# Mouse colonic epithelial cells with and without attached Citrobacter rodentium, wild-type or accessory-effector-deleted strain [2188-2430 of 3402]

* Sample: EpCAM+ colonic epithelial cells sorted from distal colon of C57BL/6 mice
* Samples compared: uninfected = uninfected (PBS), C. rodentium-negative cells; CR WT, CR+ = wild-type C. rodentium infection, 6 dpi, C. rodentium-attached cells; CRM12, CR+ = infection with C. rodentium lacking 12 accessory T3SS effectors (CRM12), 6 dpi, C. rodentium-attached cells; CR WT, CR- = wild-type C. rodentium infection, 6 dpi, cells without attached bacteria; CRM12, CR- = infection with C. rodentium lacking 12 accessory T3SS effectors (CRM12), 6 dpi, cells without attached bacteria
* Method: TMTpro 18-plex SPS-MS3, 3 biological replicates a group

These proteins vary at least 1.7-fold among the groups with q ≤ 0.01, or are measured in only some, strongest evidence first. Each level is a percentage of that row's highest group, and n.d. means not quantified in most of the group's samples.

| Symbol | Protein name | Organism | uninfected | CR WT, CR+ | CRM12, CR+ | CR WT, CR- | CRM12, CR- |
| --- | --- | --- | --- | --- | --- | --- | --- |
| Gfpt1 | Glutamine--fructose-6-phosphate aminotransferase [isomerizing] 1 | Mus musculus | 100 | 44 | 50 | 49 | 55 |
| Hsp90b1 | Endoplasmin | Mus musculus | 53 | 92 | 94 | 95 | 100 |
| Dcbld1 | Discoidin, CUB and LCCL domain-containing protein 1 | Mus musculus | 45 | 67 | 76 | 99 | 100 |
| Oat | Ornithine aminotransferase, mitochondrial | Mus musculus | 100 | 47 | 57 | 56 | 63 |
| Npm3 | Nucleoplasmin-3 | Mus musculus | 43 | 65 | 77 | 80 | 100 |
| Ociad2 | OCIA domain-containing protein 2 | Mus musculus | 100 | 51 | 52 | 49 | 56 |
| Entpd6 | Ectonucleoside triphosphate diphosphohydrolase 6 | Mus musculus | 53 | 93 | 89 | 100 | 92 |
| Znf518b | Zinc finger protein 518B | Mus musculus | 100 | 48 | 47 | 34 | 43 |
| Reep6 | Receptor expression-enhancing protein 6 | Mus musculus | 100 | 56 | 54 | 42 | 43 |
| Nt5e | 5'-nucleotidase | Mus musculus | 100 | 81 | 61 | 47 | 47 |
| Ptpa | Serine/threonine-protein phosphatase 2A activator | Mus musculus | 100 | 50 | 54 | 54 | 51 |
| Tlcd2 | TLC domain-containing protein 2 | Mus musculus | 34 | 78 | 89 | 100 | 68 |
| L2hgdh | L-2-hydroxyglutarate dehydrogenase, mitochondrial | Mus musculus | 100 | 52 | 59 | 53 | 61 |
| Dguok | Deoxyguanosine kinase, mitochondrial | Mus musculus | 100 | 46 | 58 | 52 | 55 |
| Srpra | Signal recognition particle receptor subunit alpha | Mus musculus | 55 | 81 | 88 | 100 | 94 |
| Ezh2 | Histone-lysine N-methyltransferase EZH2 | Mus musculus | 42 | 77 | 63 | 100 | 94 |
| Kras | GTPase KRas | Mus musculus | 100 | 66 | 70 | 51 | 52 |
| Prom1 | Prominin-1 | Mus musculus | 47 | 100 | 87 | 58 | 48 |
| Pygb | Glycogen phosphorylase, brain form | Mus musculus | 100 | 45 | 42 | 60 | 58 |
| Plekha7 | Pleckstrin homology domain-containing family A member 7 | Mus musculus | 100 | 53 | 54 | 59 | 62 |
| Nr2f2 | COUP transcription factor 2 | Mus musculus | 39 | 100 | 86 | 74 | 71 |
| Prr14 | Proline-rich protein 14 | Mus musculus | 100 | 65 | 64 | 51 | 55 |
| Tnpo1 | Transportin-1 | Mus musculus | 100 | 52 | 48 | 67 | 64 |
| Ddx20 | Probable ATP-dependent RNA helicase DDX20 | Mus musculus | 53 | 72 | 72 | 100 | 91 |
| Hibch | 3-hydroxyisobutyryl-CoA hydrolase, mitochondrial | Mus musculus | 100 | 52 | 58 | 49 | 58 |
| Tubb6 | Tubulin beta-6 chain | Mus musculus | 100 | 61 | 71 | 40 | 38 |
| Lzts3 | Leucine zipper putative tumor suppressor 3 | Mus musculus | 50 | 72 | 80 | 89 | 100 |
| Anxa3 | Annexin A3 | Mus musculus | 100 | 50 | 47 | 45 | 49 |
| Brwd3 | Bromodomain and WD repeat-containing protein 3 | Mus musculus | 51 | 100 | 91 | 83 | 74 |
| Ccdc9 | Coiled-coil domain-containing protein 9 | Mus musculus | 100 | 43 | 38 | 48 | 59 |
| Ak2 | Adenylate kinase 2, mitochondrial | Mus musculus | 31 | 100 | 61 | 44 | 47 |
| Cdc42bpb | Serine/threonine-protein kinase MRCK beta | Mus musculus | 100 | 66 | 67 | 49 | 57 |
| Tnfrsf11a | Tumor necrosis factor receptor superfamily member 11A | Mus musculus | 47 | 57 | 59 | 90 | 100 |
| Cbx5 | Chromobox protein homolog 5 | Mus musculus | 64 | 51 | 50 | 100 | 88 |
| Tardbp | TAR DNA-binding protein 43 | Mus musculus | 100 | 52 | 48 | 73 | 70 |
| Bcl2l2 | Bcl-2-like protein 2 | Mus musculus | 100 | 40 | 53 | 52 | 67 |
| Tpmt | Thiopurine S-methyltransferase | Mus musculus | 100 | 45 | 44 | 46 | 42 |
| Spon1 | Spondin-1 | Mus musculus | 100 | 66 | 85 | 47 | 62 |
| Chdh | Choline dehydrogenase, mitochondrial | Mus musculus | 100 | 59 | 68 | 53 | 63 |
| Ethe1 | Persulfide dioxygenase ETHE1, mitochondrial | Mus musculus | 100 | 62 | 59 | 43 | 51 |
| Arhgap11a | Rho GTPase-activating protein 11A | Mus musculus | 49 | 65 | 66 | 100 | 92 |
| Nans | N-acetylneuraminate-9-phosphate synthase | Mus musculus | 100 | 54 | 51 | 50 | 52 |
| Rbm47 | RNA-binding protein 47 | Mus musculus | 100 | 41 | 39 | 63 | 56 |
| Fn1 | Fibronectin | Mus musculus | 62 | 100 | 76 | 53 | 45 |
| Hat1 | Histone acetyltransferase type B catalytic subunit | Mus musculus | 44 | 100 | 73 | 73 | 57 |
| Sp3 | Transcription factor Sp3 | Mus musculus | 100 | 62 | 62 | 52 | 60 |
| Selenok | Selenoprotein K | Mus musculus | 47 | 100 | 93 | 79 | 75 |
| Aak1 | AP2-associated protein kinase 1 | Mus musculus | 100 | 50 | 48 | 49 | 48 |
| Carhsp1 | Calcium-regulated heat stable protein 1 | Mus musculus | 100 | 45 | 39 | 66 | 58 |
| Serinc5 | Serine incorporator 5 | Mus musculus | 100 | 52 | 50 | 40 | 49 |
| Mthfd1 | C-1-tetrahydrofolate synthase, cytoplasmic | Mus musculus | 100 | 53 | 49 | 51 | 52 |
| Pon1 | Serum paraoxonase/arylesterase 1 | Mus musculus | 41 | 100 | 64 | 54 | 39 |
| Igbp1 | Immunoglobulin-binding protein 1 | Mus musculus | 100 | 46 | 45 | 59 | 60 |
| Igkc | Immunoglobulin kappa constant | Mus musculus | 100 | 41 | 50 | 43 | 53 |
| Sub1 | Activated RNA polymerase II transcriptional coactivator p15 | Mus musculus | 100 | 47 | 49 | 88 | 87 |
| Lypla1 | Acyl-protein thioesterase 1 | Mus musculus | 100 | 59 | 62 | 53 | 63 |
| ROD_19941 | Putative prophage lipoprotein | Citrobacter rodentium | n.d. | 100 | 44 | n.d. | n.d. |
| Armc10 | Armadillo repeat-containing protein 10 | Mus musculus | 47 | 95 | 100 | 85 | 85 |
| Polk | DNA polymerase kappa | Mus musculus | 53 | 100 | 85 | 56 | 45 |
| Hectd3 | E3 ubiquitin-protein ligase HECTD3 | Mus musculus | 100 | 47 | 44 | 59 | 58 |
| Ccdc90b | Coiled-coil domain-containing protein 90B, mitochondrial | Mus musculus | 100 | 53 | 57 | 48 | 59 |
| Slc6a9 | Sodium- and chloride-dependent glycine transporter 1 | Mus musculus | 50 | 94 | 88 | 97 | 100 |
| Trim36 | E3 ubiquitin-protein ligase Trim36 | Mus musculus | 100 | 49 | 54 | 59 | 59 |
| Papss2 | Bifunctional 3'-phosphoadenosine 5'-phosphosulfate synthase 2 | Mus musculus | 100 | 53 | 45 | 45 | 47 |
| Angel2 | Protein angel homolog 2 | Mus musculus | 100 | 55 | 62 | 56 | 64 |
| Coa8 | Cytochrome c oxidase assembly factor 8 | Mus musculus | 49 | 65 | 84 | 99 | 100 |
| Tradd | Tumor necrosis factor receptor type 1-associated DEATH domain protein | Mus musculus | 100 | 44 | 46 | 77 | 76 |
| Os9 | Protein OS-9 | Mus musculus | 51 | 86 | 95 | 95 | 100 |
| Ccpg1 | Cell cycle progression protein 1 | Mus musculus | 52 | 92 | 74 | 100 | 84 |
| Plec | Plectin | Mus musculus | 65 | 94 | 100 | 54 | 61 |
| Fnta | Protein farnesyltransferase/geranylgeranyltransferase type-1 subunit alpha | Mus musculus | 100 | 50 | 48 | 51 | 54 |
| Nepro | Nucleolus and neural progenitor protein | Mus musculus | 47 | 61 | 65 | 100 | 88 |
| Sri | Sorcin | Mus musculus | 100 | 55 | 45 | 55 | 58 |
| Dstn | Destrin | Mus musculus | 100 | 48 | 50 | 48 | 51 |
| Exosc10 | Exosome complex component 10 | Mus musculus | 53 | 72 | 69 | 100 | 94 |
| Commd7 | COMM domain-containing protein 7 | Mus musculus | 100 | 51 | 45 | 65 | 63 |
| Pgd | 6-phosphogluconate dehydrogenase, decarboxylating | Mus musculus | 99 | 44 | 44 | 100 | 90 |
| Plpp3 | Phospholipid phosphatase 3 | Mus musculus | 72 | 43 | 61 | 100 | 91 |
| Galnt3 | Polypeptide N-acetylgalactosaminyltransferase 3 | Mus musculus | 53 | 100 | 91 | 84 | 78 |
| Narf | Nuclear prelamin A recognition factor | Mus musculus | 100 | 51 | 45 | 50 | 45 |
| Slc19a1 | Reduced folate transporter | Mus musculus | 44 | 61 | 72 | 100 | 100 |
| kdgK | 2-dehydro-3-deoxygluconokinase | Citrobacter rodentium | n.d. | 100 | 39 | n.d. | n.d. |
| Tfcp2 | Alpha-globin transcription factor CP2 | Mus musculus | 100 | 49 | 50 | 61 | 60 |
| Arfgap3 | ADP-ribosylation factor GTPase-activating protein 3 | Mus musculus | 100 | 48 | 48 | 49 | 50 |
| Hnrnph1 | Heterogeneous nuclear ribonucleoprotein H | Mus musculus | 100 | 57 | 50 | 73 | 73 |
| Hnrnpdl | Heterogeneous nuclear ribonucleoprotein D-like | Mus musculus | 100 | 60 | 51 | 71 | 79 |
| Rai14 | Ankycorbin | Mus musculus | 100 | 80 | 81 | 53 | 64 |
| Mcm6 | DNA replication licensing factor MCM6 | Mus musculus | 45 | 79 | 71 | 100 | 81 |
| Rab28 | Ras-related protein Rab-28 | Mus musculus | 100 | 48 | 53 | 45 | 51 |
| Pla2g15 | Lysosomal phospholipase A and acyltransferase | Mus musculus | 100 | 43 | 58 | 46 | 67 |
| Dcun1d1 | DCN1-like protein 1 | Mus musculus | 100 | 45 | 43 | 57 | 60 |
| Rps28 | Small ribosomal subunit protein eS28 | Mus musculus | 98 | 49 | 60 | 89 | 100 |
| Nmt2 | Glycylpeptide N-tetradecanoyltransferase 2 | Mus musculus | 100 | 50 | 47 | 48 | 52 |
| Farp2 | FERM, ARHGEF and pleckstrin domain-containing protein 2 | Mus musculus | 100 | 55 | 61 | 60 | 62 |
| Rpsa | Small ribosomal subunit protein uS2 | Mus musculus | 76 | 100 | 89 | 56 | 54 |
| Urah | 5-hydroxyisourate hydrolase | Mus musculus | 47 | 76 | 67 | 100 | 97 |
| Hadha | Trifunctional enzyme subunit alpha, mitochondrial | Mus musculus | 100 | 55 | 61 | 53 | 60 |
| Anxa2 | Annexin A2 | Mus musculus | 100 | 53 | 59 | 48 | 56 |
| Prkar2a | cAMP-dependent protein kinase type II-alpha regulatory subunit | Mus musculus | 100 | 54 | 59 | 62 | 65 |
| Hsd17b8 | (3R)-3-hydroxyacyl-CoA dehydrogenase | Mus musculus | 100 | 53 | 58 | 49 | 55 |
| Vps51 | Vacuolar protein sorting-associated protein 51 homolog | Mus musculus | 100 | 53 | 47 | 51 | 50 |
| Rmnd1 | Required for meiotic nuclear division protein 1 homolog | Mus musculus | 100 | 51 | 63 | 57 | 60 |
| Cask | Peripheral plasma membrane protein CASK | Mus musculus | 100 | 58 | 60 | 56 | 62 |
| Naip1 | Baculoviral IAP repeat-containing protein 1a | Mus musculus | 100 | 41 | 42 | 52 | 52 |
| Gabarapl2 | Gamma-aminobutyric acid receptor-associated protein-like 2 | Mus musculus | 48 | 100 | 79 | 87 | 84 |
| Dnmt3a | DNA (cytosine-5)-methyltransferase 3A | Mus musculus | 50 | 62 | 68 | 100 | 96 |
| Czib | CXXC motif containing zinc binding protein | Mus musculus | 100 | 46 | 49 | 76 | 74 |
| Rab17 | Ras-related protein Rab-17 | Mus musculus | 100 | 54 | 60 | 44 | 56 |
| Traf3 | TNF receptor-associated factor 3 | Mus musculus | 100 | 41 | 43 | 47 | 47 |
| Wars1 | Tryptophan--tRNA ligase, cytoplasmic | Mus musculus | 100 | 47 | 38 | 92 | 74 |
| Ipmk | Inositol polyphosphate multikinase | Mus musculus | 100 | 53 | 52 | 48 | 55 |
| Acsl4 | Long-chain-fatty-acid--CoA ligase 4 | Mus musculus | 50 | 98 | 98 | 100 | 96 |
| Ivd | Isovaleryl-CoA dehydrogenase, mitochondrial | Mus musculus | 100 | 50 | 62 | 49 | 58 |
| Kif21a | Kinesin-like protein KIF21A | Mus musculus | 100 | 68 | 71 | 49 | 56 |
| Chchd3 | MICOS complex subunit Mic19 | Mus musculus | 100 | 54 | 62 | 53 | 60 |
| Usp4 | Ubiquitin carboxyl-terminal hydrolase 4 | Mus musculus | 100 | 47 | 44 | 85 | 76 |
| Akr7a2 | Aflatoxin B1 aldehyde reductase member 2 | Mus musculus | 100 | 54 | 62 | 52 | 59 |
| Nxpe2 | NXPE family member 2 | Mus musculus | 62 | 39 | 46 | 100 | 85 |
| Rhod | Rho-related GTP-binding protein RhoD | Mus musculus | 100 | 72 | 73 | 43 | 61 |
| Pphln1 | Periphilin-1 | Mus musculus | 45 | 71 | 71 | 100 | 95 |
| Mical1 | [F-actin]-monooxygenase MICAL1 | Mus musculus | 100 | 65 | 66 | 49 | 51 |
| Aldh1a3 | Retinaldehyde dehydrogenase 3 | Mus musculus | 35 | 100 | 79 | 91 | 94 |
| Wipi2 | WD repeat domain phosphoinositide-interacting protein 2 | Mus musculus | 100 | 49 | 45 | 48 | 47 |
| Grb7 | Growth factor receptor-bound protein 7 | Mus musculus | 100 | 60 | 51 | 46 | 48 |
| Mapk10 | Mitogen-activated protein kinase 10 | Mus musculus | 100 | 46 | 57 | 57 | 73 |
| solA | N-methyl-L-tryptophan oxidase | Citrobacter rodentium | n.d. | 100 | 43 | n.d. | n.d. |
| Lrrc8d | Volume-regulated anion channel subunit LRRC8D | Mus musculus | 56 | 86 | 83 | 100 | 93 |
| Stx5 | Syntaxin-5 | Mus musculus | 52 | 100 | 95 | 88 | 86 |
| Lrp10 | Low-density lipoprotein receptor-related protein 10 | Mus musculus | 47 | 84 | 78 | 100 | 96 |
| Hsdl2 | Hydroxysteroid dehydrogenase-like protein 2 | Mus musculus | 100 | 54 | 64 | 50 | 57 |
| Gemin6 | Gem-associated protein 6 | Mus musculus | 48 | 73 | 61 | 100 | 74 |
| Cpt2 | Carnitine O-palmitoyltransferase 2, mitochondrial | Mus musculus | 100 | 59 | 65 | 53 | 61 |
| Ppp2r5a | Serine/threonine-protein phosphatase 2A 56 kDa regulatory subunit alpha isoform | Mus musculus | 100 | 51 | 46 | 48 | 52 |
| Gls | Glutaminase kidney isoform, mitochondrial | Mus musculus | 100 | 51 | 57 | 49 | 60 |
| Acsf2 | Medium-chain acyl-CoA ligase ACSF2, mitochondrial | Mus musculus | 100 | 49 | 65 | 55 | 64 |
| Gpx7 | Glutathione peroxidase 7 | Mus musculus | 50 | 82 | 85 | 100 | 99 |
| Cmas | N-acylneuraminate cytidylyltransferase | Mus musculus | 100 | 61 | 65 | 53 | 55 |
| Rhpn2 | Rhophilin-2 | Mus musculus | 100 | 42 | 48 | 52 | 54 |
| Stk38l | Serine/threonine-protein kinase 38-like | Mus musculus | 100 | 53 | 50 | 53 | 52 |
| Ewsr1 | RNA-binding protein EWS | Mus musculus | 100 | 59 | 49 | 71 | 76 |
| Afg1l | AFG1-like ATPase | Mus musculus | 100 | 57 | 63 | 55 | 63 |
| Txndc15 | Thioredoxin domain-containing protein 15 | Mus musculus | 55 | 98 | 90 | 100 | 94 |
| Suox | Sulfite oxidase, mitochondrial | Mus musculus | 40 | 100 | 69 | 37 | 34 |
| Pole | DNA polymerase epsilon catalytic subunit A | Mus musculus | 37 | 47 | 44 | 100 | 62 |
| tir | Translocated intimin receptor Tir | Citrobacter rodentium | n.d. | 100 | 56 | n.d. | n.d. |
| Uck1 | Uridine-cytidine kinase 1 | Mus musculus | 100 | 49 | 51 | 63 | 67 |
| Ly96 | Lymphocyte antigen 96 | Mus musculus | 48 | 94 | 94 | 100 | 89 |
| Phip | PH-interacting protein | Mus musculus | 49 | 68 | 68 | 100 | 89 |
| Tuft1 | Tuftelin | Mus musculus | 100 | 53 | 51 | 54 | 58 |
| Pus1 | Pseudouridylate synthase 1 homolog | Mus musculus | 53 | 62 | 62 | 100 | 83 |
| Bspry | B box and SPRY domain-containing protein | Mus musculus | 100 | 50 | 57 | 59 | 69 |
| Gal3st2 | Galactose-3-O-sulfotransferase 2 | Mus musculus | 97 | 83 | 100 | 44 | 52 |
| Q3TTL0 | Uncharacterized protein C3orf38 homolog | Mus musculus | 100 | 51 | 55 | 78 | 77 |
| Lrrc41 | Leucine-rich repeat-containing protein 41 | Mus musculus | 51 | 100 | 89 | 94 | 82 |
| Osbpl1a | Oxysterol-binding protein-related protein 1 | Mus musculus | 100 | 47 | 56 | 62 | 74 |
| Dnm1l | Dynamin-1-like protein | Mus musculus | 100 | 80 | 71 | 53 | 51 |
| Cyp4f14 | Leukotriene-B4 omega-hydroxylase 3 | Mus musculus | 93 | 81 | 100 | 47 | 67 |
| Tmem165 | Putative divalent cation/proton antiporter TMEM165 | Mus musculus | 56 | 99 | 96 | 100 | 92 |
| Mtarc2 | Mitochondrial amidoxime reducing component 2 | Mus musculus | 100 | 57 | 59 | 53 | 61 |
| Lama3 | Laminin subunit alpha-3 | Mus musculus | 100 | 88 | 78 | 46 | 46 |
| Rfc3 | Replication factor C subunit 3 | Mus musculus | 47 | 62 | 61 | 100 | 74 |
| Acot11 | Acyl-coenzyme A thioesterase 11 | Mus musculus | 100 | 64 | 56 | 46 | 47 |
| Cdk5rap2 | CDK5 regulatory subunit-associated protein 2 | Mus musculus | 55 | 74 | 76 | 100 | 90 |
| Zc3h13 | Zinc finger CCCH domain-containing protein 13 | Mus musculus | 52 | 98 | 93 | 100 | 94 |
| Armc1 | Armadillo repeat-containing protein 1 | Mus musculus | 100 | 43 | 50 | 70 | 72 |
| Cldn23 | Claudin-23 | Mus musculus | 100 | 77 | 64 | 41 | 42 |
| Dpep1 | Dipeptidase 1 | Mus musculus | 100 | 50 | 58 | 38 | 51 |
| Mtdh | Protein LYRIC | Mus musculus | 50 | 100 | 100 | 87 | 83 |
| Rnf181 | E3 ubiquitin-protein ligase RNF181 | Mus musculus | 100 | 58 | 58 | 43 | 48 |
| Pex6 | Peroxisomal ATPase PEX6 | Mus musculus | 56 | 92 | 88 | 100 | 95 |
| Piezo1 | Piezo-type mechanosensitive ion channel component 1 | Mus musculus | 56 | 100 | 97 | 100 | 93 |
| Gfus | GDP-L-fucose synthase | Mus musculus | 100 | 59 | 45 | 57 | 55 |
| Bloc1s2 | Biogenesis of lysosome-related organelles complex 1 subunit 2 | Mus musculus | 100 | 53 | 50 | 72 | 74 |
| Vamp7 | Vesicle-associated membrane protein 7 | Mus musculus | 55 | 88 | 99 | 100 | 96 |
| Lpcat2 | Lysophosphatidylcholine acyltransferase 2 | Mus musculus | 49 | 81 | 83 | 100 | 81 |
| Mrm2 | rRNA methyltransferase 2, mitochondrial | Mus musculus | 50 | 66 | 69 | 91 | 100 |
| Itprid2 | Protein ITPRID2 | Mus musculus | 55 | 100 | 97 | 60 | 65 |
| ROD_43861 | Putative oxidoreductase | Citrobacter rodentium | n.d. | 100 | 52 | n.d. | n.d. |
| Sucla2 | Succinate--CoA ligase [ADP-forming] subunit beta, mitochondrial | Mus musculus | 100 | 52 | 62 | 59 | 63 |
| Ncoa3 | Nuclear receptor coactivator 3 | Mus musculus | 100 | 56 | 49 | 49 | 51 |
| Shisa2 | Protein shisa-2 homolog | Mus musculus | 100 | 35 | 44 | 40 | 58 |
| Gpx2 | Glutathione peroxidase 2 | Mus musculus | 100 | 54 | 52 | 87 | 83 |
| nuoA | NADH-quinone oxidoreductase subunit A | Citrobacter rodentium | n.d. | 100 | 52 | n.d. | n.d. |
| Mccc2 | Methylcrotonoyl-CoA carboxylase beta chain, mitochondrial | Mus musculus | 100 | 53 | 61 | 54 | 62 |
| Arhgef18 | Rho guanine nucleotide exchange factor 18 | Mus musculus | 100 | 51 | 47 | 55 | 53 |
| hslV | ATP-dependent protease subunit HslV | Citrobacter rodentium | n.d. | 100 | 50 | n.d. | n.d. |
| Thap4 | Peroxynitrite isomerase THAP4 | Mus musculus | 100 | 51 | 57 | 64 | 66 |
| Eif1b | Eukaryotic translation initiation factor 1b | Mus musculus | 100 | 48 | 60 | 86 | 84 |
| Rcc1l | RCC1-like G exchanging factor-like protein | Mus musculus | 51 | 79 | 77 | 100 | 95 |
| Hadhb | Trifunctional enzyme subunit beta, mitochondrial | Mus musculus | 100 | 55 | 59 | 50 | 58 |
| Cep131 | Centrosomal protein of 131 kDa | Mus musculus | 46 | 62 | 60 | 100 | 75 |
| Nolc1 | Nucleolar and coiled-body phosphoprotein 1 | Mus musculus | 45 | 69 | 82 | 100 | 93 |
| Pdcd5 | Programmed cell death protein 5 | Mus musculus | 100 | 43 | 46 | 71 | 77 |
| Herpud1 | Homocysteine-responsive endoplasmic reticulum-resident ubiquitin-like domain member 1 protein | Mus musculus | 48 | 100 | 77 | 91 | 78 |
| Sec23a | Protein transport protein Sec23A | Mus musculus | 100 | 53 | 44 | 58 | 60 |
| Muc1 | Mucin-1 | Mus musculus | 38 | 100 | 82 | 82 | 72 |
| Ssu72 | RNA polymerase II subunit A C-terminal domain phosphatase SSU72 | Mus musculus | 100 | 42 | 46 | 63 | 58 |
| Ppp2r5e | Serine/threonine-protein phosphatase 2A 56 kDa regulatory subunit epsilon isoform | Mus musculus | 100 | 51 | 54 | 50 | 58 |
| Tspan33 | Tetraspanin-33 | Mus musculus | 100 | 36 | 48 | 43 | 53 |
| Commd8 | COMM domain-containing protein 8 | Mus musculus | 100 | 55 | 49 | 69 | 71 |
| Syk | Tyrosine-protein kinase SYK | Mus musculus | 100 | 51 | 42 | 57 | 54 |
| Fchsd2 | F-BAR and double SH3 domains protein 2 | Mus musculus | 100 | 66 | 57 | 54 | 58 |
| Pcm1 | Pericentriolar material 1 protein | Mus musculus | 56 | 84 | 83 | 100 | 96 |
| Acsl3 | Fatty acid CoA ligase Acsl3 | Mus musculus | 100 | 54 | 61 | 51 | 55 |
| Parp3 | Protein mono-ADP-ribosyltransferase PARP3 | Mus musculus | 100 | 52 | 45 | 88 | 73 |
| Nipsnap1 | Protein NipSnap homolog 1 | Mus musculus | 100 | 50 | 55 | 50 | 58 |
| Tbc1d17 | TBC1 domain family member 17 | Mus musculus | 100 | 43 | 44 | 48 | 53 |
| Gcnt3 | Beta-1,3-galactosyl-O-glycosyl-glycoprotein beta-1,6-N-acetylglucosaminyltransferase 3 | Mus musculus | 84 | 95 | 100 | 46 | 53 |
| Map7 | Ensconsin | Mus musculus | 100 | 53 | 54 | 50 | 58 |
| R3hdm4 | R3H domain-containing protein 4 | Mus musculus | 63 | 100 | 90 | 40 | 64 |
| Ung | Uracil-DNA glycosylase | Mus musculus | 47 | 60 | 52 | 100 | 87 |
| Ggcx | Vitamin K-dependent gamma-carboxylase | Mus musculus | 55 | 74 | 83 | 100 | 92 |
| Pola1 | DNA polymerase alpha catalytic subunit | Mus musculus | 44 | 60 | 57 | 100 | 70 |
| ecfE | Zinc metalloprotease | Citrobacter rodentium | n.d. | 100 | 47 | n.d. | n.d. |
| Ngef | Ephexin-1 | Mus musculus | 100 | 55 | 55 | 51 | 51 |
| Mtch1 | Mitochondrial carrier homolog 1 | Mus musculus | 100 | 55 | 63 | 53 | 58 |
| Fanca | Fanconi anemia group A protein homolog | Mus musculus | 43 | 55 | 61 | 100 | 97 |
| Hadh | Hydroxyacyl-coenzyme A dehydrogenase, mitochondrial | Mus musculus | 100 | 53 | 53 | 42 | 52 |
| Abraxas2 | BRISC complex subunit Abraxas 2 | Mus musculus | 100 | 51 | 49 | 56 | 61 |
| Strn | Striatin | Mus musculus | 50 | 100 | 98 | 72 | 75 |
| Rock2 | Rho-associated protein kinase 2 | Mus musculus | 100 | 49 | 62 | 74 | 76 |
| Cnn3 | Calponin-3 | Mus musculus | 45 | 45 | 44 | 100 | 61 |
| Aifm2 | Ferroptosis suppressor protein 1 | Mus musculus | 100 | 87 | 69 | 49 | 51 |
| Serpina1a | Alpha-1-antitrypsin 1-1 | Mus musculus | 69 | 100 | 68 | 40 | 36 |
| Epn2 | Epsin-2 | Mus musculus | 47 | 85 | 86 | 98 | 100 |
| Gdi2 | Rab GDP dissociation inhibitor beta | Mus musculus | 100 | 48 | 48 | 68 | 68 |
| Trim59 | Tripartite motif-containing protein 59 | Mus musculus | 46 | 48 | 62 | 100 | 84 |
| Ccser1 | Serine-rich coiled-coil domain-containing protein 1 | Mus musculus | 100 | 57 | 47 | 47 | 53 |
| Sema5a | Semaphorin-5A | Mus musculus | 56 | 41 | 47 | 100 | 77 |
| Cdk18 | Cyclin-dependent kinase 18 | Mus musculus | 100 | 46 | 44 | 56 | 54 |
| Tsg101 | Tumor susceptibility gene 101 protein | Mus musculus | 100 | 47 | 52 | 62 | 66 |
| Spag9 | C-Jun-amino-terminal kinase-interacting protein 4 | Mus musculus | 100 | 53 | 47 | 50 | 52 |
| Tmem171 | Transmembrane protein 171 | Mus musculus | 100 | 50 | 66 | 72 | 91 |
| Slc39a10 | Zinc transporter ZIP10 | Mus musculus | 46 | 59 | 65 | 100 | 93 |
| Mecp2 | Methyl-CpG-binding protein 2 | Mus musculus | 100 | 60 | 74 | 51 | 59 |
| Bcl2l11 | Bcl-2-like protein 11 | Mus musculus | 100 | 47 | 58 | 66 | 62 |
| Dock11 | Dedicator of cytokinesis protein 11 | Mus musculus | 45 | 59 | 61 | 100 | 82 |
| Ophn1 | Oligophrenin-1 | Mus musculus | 100 | 62 | 64 | 48 | 51 |
| Farp1 | FERM, ARHGEF and pleckstrin domain-containing protein 1 | Mus musculus | 100 | 56 | 65 | 80 | 82 |
| Ilk | Scaffold protein ILK | Mus musculus | 100 | 63 | 64 | 52 | 50 |
| Cfl1 | Cofilin-1 | Mus musculus | 100 | 51 | 56 | 66 | 68 |
| Ckap2l | Cytoskeleton-associated protein 2-like | Mus musculus | 34 | 54 | 57 | 100 | 98 |
| Eif4a1 | Eukaryotic initiation factor 4A-I | Mus musculus | 100 | 50 | 46 | 72 | 72 |